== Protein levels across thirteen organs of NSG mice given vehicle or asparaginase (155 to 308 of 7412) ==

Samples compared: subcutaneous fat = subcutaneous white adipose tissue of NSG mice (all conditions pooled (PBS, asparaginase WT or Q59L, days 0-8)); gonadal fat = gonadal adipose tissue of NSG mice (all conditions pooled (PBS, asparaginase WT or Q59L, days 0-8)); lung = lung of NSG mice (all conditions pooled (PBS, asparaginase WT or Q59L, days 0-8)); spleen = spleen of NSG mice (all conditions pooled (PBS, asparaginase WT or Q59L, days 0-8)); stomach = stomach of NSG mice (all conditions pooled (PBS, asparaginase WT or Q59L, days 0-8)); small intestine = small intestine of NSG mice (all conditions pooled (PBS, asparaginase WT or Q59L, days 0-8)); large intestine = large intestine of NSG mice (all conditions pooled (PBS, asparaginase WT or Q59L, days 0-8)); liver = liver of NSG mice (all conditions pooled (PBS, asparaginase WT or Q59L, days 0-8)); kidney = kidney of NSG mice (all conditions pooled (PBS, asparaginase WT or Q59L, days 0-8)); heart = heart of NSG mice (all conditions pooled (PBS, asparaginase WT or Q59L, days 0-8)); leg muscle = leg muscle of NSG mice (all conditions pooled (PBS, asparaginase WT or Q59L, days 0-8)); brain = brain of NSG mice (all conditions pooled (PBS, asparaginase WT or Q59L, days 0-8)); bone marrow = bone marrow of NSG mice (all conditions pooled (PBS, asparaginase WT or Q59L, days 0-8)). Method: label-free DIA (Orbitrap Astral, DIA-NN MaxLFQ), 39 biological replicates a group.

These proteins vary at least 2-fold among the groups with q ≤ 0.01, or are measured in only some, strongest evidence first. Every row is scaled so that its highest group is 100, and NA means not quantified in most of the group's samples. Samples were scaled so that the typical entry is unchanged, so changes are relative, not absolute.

Gene	Protein	subcutaneous fat	gonadal fat	lung	spleen	stomach	small intestine	large intestine	liver	kidney	heart	leg muscle	brain	bone marrow
Fbn1	Fibrillin-1	100	77	17	2	17	NA	7	NA	<1	31	25	NA	2
Cd36	Platelet glycoprotein 4	94	100	44	9	3	2	1	<1	3	33	5	NA	1
Sh3bgr	SH3 domain-binding glutamic acid-rich protein	NA	NA	NA	NA	1	1	<1	NA	NA	26	100	NA	1
Nefh	Neurofilament heavy polypeptide	24	NA	NA	NA	NA	NA	<1	NA	NA	NA	8	100	NA
Ogn	Mimecan	100	39	32	<1	27	3	19	NA	2	7	33	NA	<1
Chia	Acidic mammalian chitinase	<1	NA	7	NA	100	3	NA	1	1	NA	NA	NA	NA
Thbd	Thrombomodulin	3	6	100	3	5	2	2	NA	3	8	NA	NA	<1
Ckb	Creatine kinase B-type	7	6	6	5	48	14	48	<1	1	10	3	100	5
S100b	Protein S100-B	5	1	NA	NA	<1	NA	2	NA	NA	4	6	100	2
Rtn2	Reticulon-2	3	3	3	<1	1	NA	1	NA	NA	7	100	1	3
Pfn2	Profilin-2	6	6	3	2	7	2	6	<1	14	15	77	100	2
Snca	Alpha-synuclein	5	5	8	8	<1	1	2	4	10	9	3	100	6
Bcat2	Branched-chain-amino-acid aminotransferase, mitochondrial	64	69	6	14	61	2	14	<1	20	100	27	4	14
Cntn1	Contactin-1	1	NA	NA	NA	<1	NA	2	NA	NA	NA	NA	100	NA
Dld	Dihydrolipoyl dehydrogenase, mitochondrial	18	17	5	<1	14	8	10	15	30	100	51	19	1
Gpx3	Glutathione peroxidase 3	55	42	15	6	8	NA	7	3	100	30	20	<1	7
Ogdhl	2-oxoglutarate dehydrogenase-like, mitochondrial	2	<1	NA	NA	2	<1	2	NA	1	100	2	44	NA
Ggt1	Glutathione hydrolase 1 proenzyme	NA	NA	1	NA	<1	4	NA	NA	100	NA	NA	<1	NA
Prelp	Prolargin	100	59	25	7	19	5	14	3	3	7	39	<1	2
Syngr1	Synaptogyrin-1	1	<1	3	1	3	2	1	NA	1	5	2	100	2
Bin1	Myc box-dependent-interacting protein 1	4	3	1	1	2	1	2	2	2	<1	100	23	1
Acsm2	Acyl-coenzyme A synthetase ACSM2, mitochondrial	NA	NA	NA	NA	NA	NA	NA	<1	100	NA	NA	NA	NA
Ina	Alpha-internexin	NA	NA	NA	NA	<1	NA	2	NA	NA	NA	NA	100	NA
Nebl	Nebulette	NA	NA	<1	NA	NA	NA	NA	NA	NA	100	NA	NA	NA
Cplx1	Complexin-1	2	NA	NA	NA	<1	NA	1	NA	NA	NA	NA	100	NA
Snap91	Clathrin coat assembly protein AP180	NA	NA	NA	<1	2	NA	1	NA	NA	NA	NA	100	NA
Synpo2	Synaptopodin-2	3	3	2	3	18	7	21	4	2	14	100	<1	1
Krt19	Keratin, type I cytoskeletal 19	3	6	21	1	71	54	100	2	1	<1	2	2	2
Cpt1b	Carnitine O-palmitoyltransferase 1, muscle isoform	1	<1	1	NA	1	NA	NA	NA	2	100	28	NA	3
Stx1b	Syntaxin-1B	1	1	NA	NA	<1	NA	1	NA	NA	NA	NA	100	NA
Cavin2	Caveolae-associated protein 2	77	100	56	6	8	6	10	3	4	38	16	1	2
Dbi	Acyl-CoA-binding protein	71	100	7	1	10	4	12	52	56	21	40	12	2
Nherf1	Na(+)/H(+) exchange regulatory cofactor NHE-RF1	2	5	3	3	7	10	8	22	100	1	1	9	3
Adss1	Adenylosuccinate synthetase isozyme 1	1	1	3	4	3	NA	1	2	1	19	100	5	13
Urah	5-hydroxyisourate hydrolase	NA	NA	1	NA	NA	NA	3	100	2	NA	NA	NA	NA
Sv2a	Synaptic vesicle glycoprotein 2A	NA	NA	NA	NA	1	NA	1	NA	NA	NA	NA	100	NA
Slc25a4	ADP/ATP translocase 1	5	5	3	4	13	1	5	4	4	100	63	28	5
Ltf	Lactotransferrin	1	NA	4	17	3	NA	NA	NA	1	NA	NA	NA	100
Pgm1	Phosphoglucomutase-1	8	10	2	1	2	1	2	7	3	18	100	4	6
Atp1a2	Sodium/potassium-transporting ATPase subunit alpha-2	4	4	2	1	1	1	1	NA	NA	4	16	100	2
Tppp	Tubulin polymerization-promoting protein	4	8	7	3	5	5	10	4	1	5	5	100	NA
Sardh	Sarcosine dehydrogenase, mitochondrial	3	4	1	2	2	NA	2	100	38	2	NA	2	1
Ephx2	Bifunctional epoxide hydrolase 2	79	100	1	3	13	10	5	64	88	71	12	7	3
Crat	Carnitine O-acetyltransferase	20	19	2	2	5	1	3	1	7	100	32	3	3
Hpd	4-hydroxyphenylpyruvate dioxygenase	NA	NA	NA	NA	NA	NA	NA	100	15	1	NA	NA	NA
Rac2	Ras-related C3 botulinum toxin substrate 2	5	3	2	43	2	NA	2	3	NA	NA	NA	1	100
Myh8	Myosin-8	2	NA	NA	NA	1	NA	NA	NA	NA	2	100	NA	1
Col4a2	Collagen alpha-2(IV) chain	33	28	100	3	25	4	7	2	10	30	6	7	1
Atp2a2	Sarcoplasmic/endoplasmic reticulum calcium ATPase 2	2	2	3	2	4	3	3	1	2	36	100	5	2
Nefm	Neurofilament medium polypeptide	24	NA	NA	1	1	1	2	NA	NA	1	9	100	NA
Col4a1	Collagen alpha-1(IV) chain	22	24	100	2	6	NA	2	2	3	16	4	4	1
Cavin4	Caveolae-associated protein 4	NA	NA	NA	NA	NA	NA	NA	NA	NA	100	74	NA	1
Amph	Amphiphysin	NA	1	4	NA	1	NA	2	NA	NA	1	NA	100	NA
Fmo2	Dimethylaniline monooxygenase [N-oxide-forming] 2	5	10	100	3	7	4	8	2	7	4	2	1	3
Ncam1	Neural cell adhesion molecule 1	3	1	1	4	5	5	8	NA	1	2	3	100	5
Map1a	Microtubule-associated protein 1A	4	2	2	2	4	3	4	NA	1	6	4	100	1
Gsta1	Glutathione S-transferase A1	NA	NA	4	NA	100	22	6	49	18	6	NA	1	NA
Napb	Beta-soluble NSF attachment protein	1	NA	NA	1	3	1	3	NA	NA	NA	NA	100	NA
Hbb-bs	Beta-globin	40	49	90	69	6	1	6	43	65	100	32	16	60
Phf24	PHD finger protein 24	2	NA	1	NA	2	NA	3	NA	NA	NA	NA	100	NA
Acox1	Peroxisomal acyl-coenzyme A oxidase 1	37	41	3	1	9	12	6	63	100	13	4	3	1
Map2	Microtubule-associated protein 2	2	1	6	2	2	3	2	NA	3	2	NA	100	NA
Padi2	Protein-arginine deiminase type-2	2	2	1	3	3	NA	1	NA	2	NA	100	16	5
Dab2	Disabled homolog 2	23	10	5	2	5	2	5	6	100	5	7	1	3
Hspa12a	Heat shock 70 kDa protein 12A	20	21	6	8	5	3	5	1	8	3	4	100	1
Flnc	Filamin-C	5	6	5	6	43	10	51	1	3	49	100	2	8
Mgst1	Microsomal glutathione S-transferase 1	58	100	8	7	5	2	8	95	2	3	11	1	11
Cavin1	Caveolae-associated protein 1	64	100	42	4	14	7	18	1	2	28	20	1	2
Got1	Aspartate aminotransferase, cytoplasmic	2	1	2	2	8	2	4	9	7	100	57	33	6
Acyp2	Acylphosphatase-2	8	9	4	2	3	2	2	1	6	37	100	7	3
Ndufv3	NADH dehydrogenase [ubiquinone] flavoprotein 3, mitochondrial	7	8	1	NA	5	6	6	15	34	100	35	16	NA
Ugdh	UDP-glucose 6-dehydrogenase	22	11	7	9	63	47	88	100	30	3	6	1	10
Nipsnap2	Protein NipSnap homolog 2	4	4	2	1	7	1	5	1	5	100	39	11	2
C1qtnf9	Complement C1q and tumor necrosis factor-related protein 9	15	16	100	1	9	9	5	2	7	36	6	2	NA
Abhd5	1-acylglycerol-3-phosphate O-acyltransferase ABHD5	71	100	2	2	4	NA	1	2	2	NA	NA	1	5
Ces2c	Acylcarnitine hydrolase	NA	NA	1	NA	24	21	36	16	100	NA	4	NA	NA
Ca1	Carbonic anhydrase 1	18	19	31	37	2	1	100	14	20	35	7	5	43
S100a10	Protein S100-A10	97	100	31	8	17	60	35	5	9	22	15	1	3
Ncdn	Neurochondrin	2	2	1	2	2	NA	1	NA	NA	NA	NA	100	2
Tubb2a	Tubulin beta-2A chain	5	4	9	8	5	NA	3	3	3	2	1	100	5
Ivd	Isovaleryl-CoA dehydrogenase, mitochondrial	28	24	4	3	12	1	6	20	38	100	19	7	2
Ncald	Neurocalcin-delta	2	2	18	1	6	2	9	2	4	2	1	100	NA
Ttn	Titin	3	2	1	3	4	3	4	5	3	29	100	2	1
Icam1	Intercellular adhesion molecule 1	9	9	100	15	5	5	5	11	13	6	4	1	4
Aldh1l1	Cytosolic 10-formyltetrahydrofolate dehydrogenase	26	24	2	1	9	6	3	100	38	2	3	10	1
Hpcal4	Hippocalcin-like protein 4	NA	NA	NA	NA	NA	NA	1	NA	NA	NA	NA	100	NA
Scgb1a1	Uteroglobin	NA	NA	100	NA	NA	NA	NA	NA	1	NA	NA	NA	NA
Hk1	Hexokinase-1	7	6	14	9	28	5	18	1	10	42	4	100	9
Etfa	Electron transfer flavoprotein subunit alpha, mitochondrial	19	18	5	3	13	1	9	23	21	100	23	4	4
Aspn	Asporin	100	19	7	1	27	2	35	NA	NA	7	39	NA	2
Fmo1	Flavin-containing monooxygenase 1	34	33	100	2	2	1	2	14	20	4	3	1	4
Myh2	Myosin-2	NA	NA	NA	NA	NA	NA	NA	NA	NA	NA	100	NA	1
Sptbn2	Spectrin beta chain	5	5	2	1	4	2	3	4	2	16	100	23	4
Cav2	Caveolin-2	81	100	85	5	8	2	6	NA	1	10	9	2	NA
Slc12a5	Solute carrier family 12 member 5	NA	NA	3	2	NA	NA	NA	NA	3	NA	NA	100	1
Acsm1	Acyl-coenzyme A synthetase ACSM1, mitochondrial	NA	NA	1	NA	NA	NA	NA	100	26	NA	NA	NA	NA
Acadm	Medium-chain specific acyl-CoA dehydrogenase, mitochondrial	16	18	2	2	6	3	5	14	33	100	18	1	2
Sorbs2	Sorbin and SH3 domain-containing protein 2	17	12	1	15	25	9	24	20	11	100	13	7	2
Ptgr1	Prostaglandin reductase 1	4	3	11	4	100	17	15	3	7	2	NA	1	12
Got2	Aspartate aminotransferase, mitochondrial	2	2	3	3	9	1	5	28	15	100	32	29	4
Acad12	Acyl-Coenzyme A dehydrogenase family, member 12	5	7	3	2	5	NA	2	3	9	100	13	1	2
Cryz	Quinone oxidoreductase	9	10	5	5	4	1	5	25	100	8	9	6	3
Coq9	Ubiquinone biosynthesis protein COQ9, mitochondrial	6	7	1	NA	5	6	4	6	15	100	35	8	2
Pter	N-acetyltaurine hydrolase	4	4	3	1	5	2	5	34	100	8	16	2	2
Rps23	Small ribosomal subunit protein uS12	23	24	6	91	29	1	28	36	13	31	18	21	100
Acsl1	Long-chain-fatty-acid--CoA ligase 1	93	100	4	2	7	2	1	24	6	44	16	2	4
Acot13	Acyl-coenzyme A thioesterase 13	4	4	5	2	10	1	3	9	13	100	16	11	3
Adgrg4	Adhesion G-protein coupled receptor G4	NA	7	1	NA	19	100	31	40	3	NA	NA	19	NA
Hmgcs2	Hydroxymethylglutaryl-CoA synthase, mitochondrial	2	3	2	4	6	2	48	100	3	2	NA	1	2
Flna	Filamin-A	12	11	30	40	100	21	91	3	6	5	4	2	32
Bag3	BAG family molecular chaperone regulator 3	13	13	7	3	10	5	12	18	3	100	50	3	2
Hrc	Histidine rich calcium binding protein	2	2	2	3	2	NA	2	NA	NA	100	20	6	3
Pdha1	Pyruvate dehydrogenase E1 component subunit alpha, somatic form, mitochondrial	16	15	5	3	10	2	8	4	12	100	61	30	4
Uqcrb	Cytochrome b-c1 complex subunit 7	9	11	5	2	15	11	14	28	41	100	45	24	2
Apobec2	C->U-editing enzyme APOBEC-2	NA	NA	NA	NA	2	NA	NA	NA	NA	19	100	NA	3
Mtatp8	ATP synthase F(0) complex subunit 8	8	9	3	6	18	2	7	12	10	100	31	39	6
Lactb2	Endoribonuclease LACTB2	7	6	3	2	4	3	4	44	100	6	7	3	2
Ndufs8	NADH dehydrogenase [ubiquinone] iron-sulfur protein 8, mitochondrial	12	10	2	2	14	11	11	11	26	100	35	19	2
Ddah1	N(G),N(G)-dimethylarginine dimethylaminohydrolase 1	18	22	21	3	2	7	16	23	100	6	15	60	2
Ndufb6	NADH dehydrogenase [ubiquinone] 1 beta subcomplex subunit 6	16	17	5	5	33	2	15	3	9	100	37	42	5
Fat1	FAT atypical cadherin 1	3	3	5	2	5	5	4	3	5	100	11	2	2
Tubb6	Tubulin beta-6 chain	3	3	3	4	6	5	4	2	2	2	3	100	2
Gpd1	Glycerol-3-phosphate dehydrogenase [NAD(+)], cytoplasmic	91	88	2	8	3	9	2	14	19	5	100	9	11
Pdia2	Protein disulfide-isomerase A2	NA	NA	NA	1	100	NA	NA	NA	NA	NA	NA	NA	1
Sult1a1	Sulfotransferase 1A1	23	25	5	2	2	NA	100	52	2	5	8	2	3
Phpt1	14 kDa phosphohistidine phosphatase	7	8	8	4	8	2	8	7	6	30	100	18	5
Carnmt1	Carnosine N-methyltransferase	4	4	4	7	4	NA	3	5	3	13	100	2	11
Tmod1	Tropomodulin-1	5	3	17	4	3	3	5	2	4	100	59	7	4
Ddt	D-dopachrome decarboxylase	49	56	17	2	19	8	15	100	64	59	25	34	2
Anxa2	Annexin A2	80	100	49	19	27	26	34	3	8	24	23	2	15
Gprc5a	Retinoic acid-induced protein 3	NA	NA	100	NA	3	NA	2	NA	NA	NA	NA	NA	NA
Acad10	Acyl-CoA dehydrogenase family member 10	9	10	4	2	6	3	5	9	22	100	11	2	2
Lgals1	Galectin-1	76	100	13	3	21	10	32	2	11	33	50	2	4
Col15a1	Collagen alpha-1(XV) chain	61	100	3	2	16	8	7	NA	11	45	27	2	2
Bgn	Biglycan	74	43	100	16	49	12	35	4	11	11	15	2	3
Sod2	Superoxide dismutase [Mn], mitochondrial	7	8	8	2	12	4	7	13	22	100	34	22	2
Slc2a1	Solute carrier family 2, facilitated glucose transporter member 1	8	3	3	4	8	NA	8	2	4	3	3	100	3
Phgdh	D-3-phosphoglycerate dehydrogenase	55	100	12	19	21	5	12	2	12	3	5	44	27
Aif1l	Allograft inflammatory factor 1-like	6	3	3	NA	5	NA	2	NA	100	NA	NA	7	NA
Mgll	Monoglyceride lipase	60	100	3	3	4	3	3	2	2	5	6	7	3
Arhgdib	Rho GDP-dissociation inhibitor 2	13	7	13	26	2	2	2	3	7	4	3	2	100
Atp1b2	Sodium/potassium-transporting ATPase subunit beta-2	NA	NA	2	2	NA	NA	2	NA	NA	NA	18	100	2
Stard10	START domain-containing protein 10	2	3	10	4	25	13	32	100	27	6	3	8	5
Cyp2f2	Cytochrome P450 2F2	3	NA	100	NA	8	NA	NA	72	NA	NA	NA	NA	2
Nfasc	Neurofascin	NA	NA	NA	4	2	NA	2	NA	NA	NA	NA	100	NA
Acads	Short-chain specific acyl-CoA dehydrogenase, mitochondrial	23	24	3	3	11	10	24	21	34	100	25	2	3
Ndrg1	Protein NDRG1	7	7	4	6	6	6	10	2	100	5	3	12	3
Chdh	Choline dehydrogenase, mitochondrial	29	28	2	3	21	33	32	74	100	NA	NA	2	7
Gap43	Neuromodulin	3	NA	5	NA	2	5	8	NA	NA	2	NA	100	NA
Ndufs6	NADH dehydrogenase [ubiquinone] iron-sulfur protein 6, mitochondrial	10	9	2	NA	8	6	8	17	25	100	31	12	NA
Ntm	Neurotrimin	NA	NA	NA	3	NA	NA	NA	2	NA	NA	NA	100	NA
Selenbp2	Selenium-binding protein 2	NA	NA	NA	NA	NA	NA	NA	100	2	NA	NA	NA	NA
H1-0	Histone H1.0	35	44	100	8	26	24	49	32	55	47	15	29	2
Myl2	Myosin regulatory light chain 2, ventricular/cardiac muscle isoform	NA	NA	NA	NA	NA	NA	NA	NA	NA	100	2	NA	NA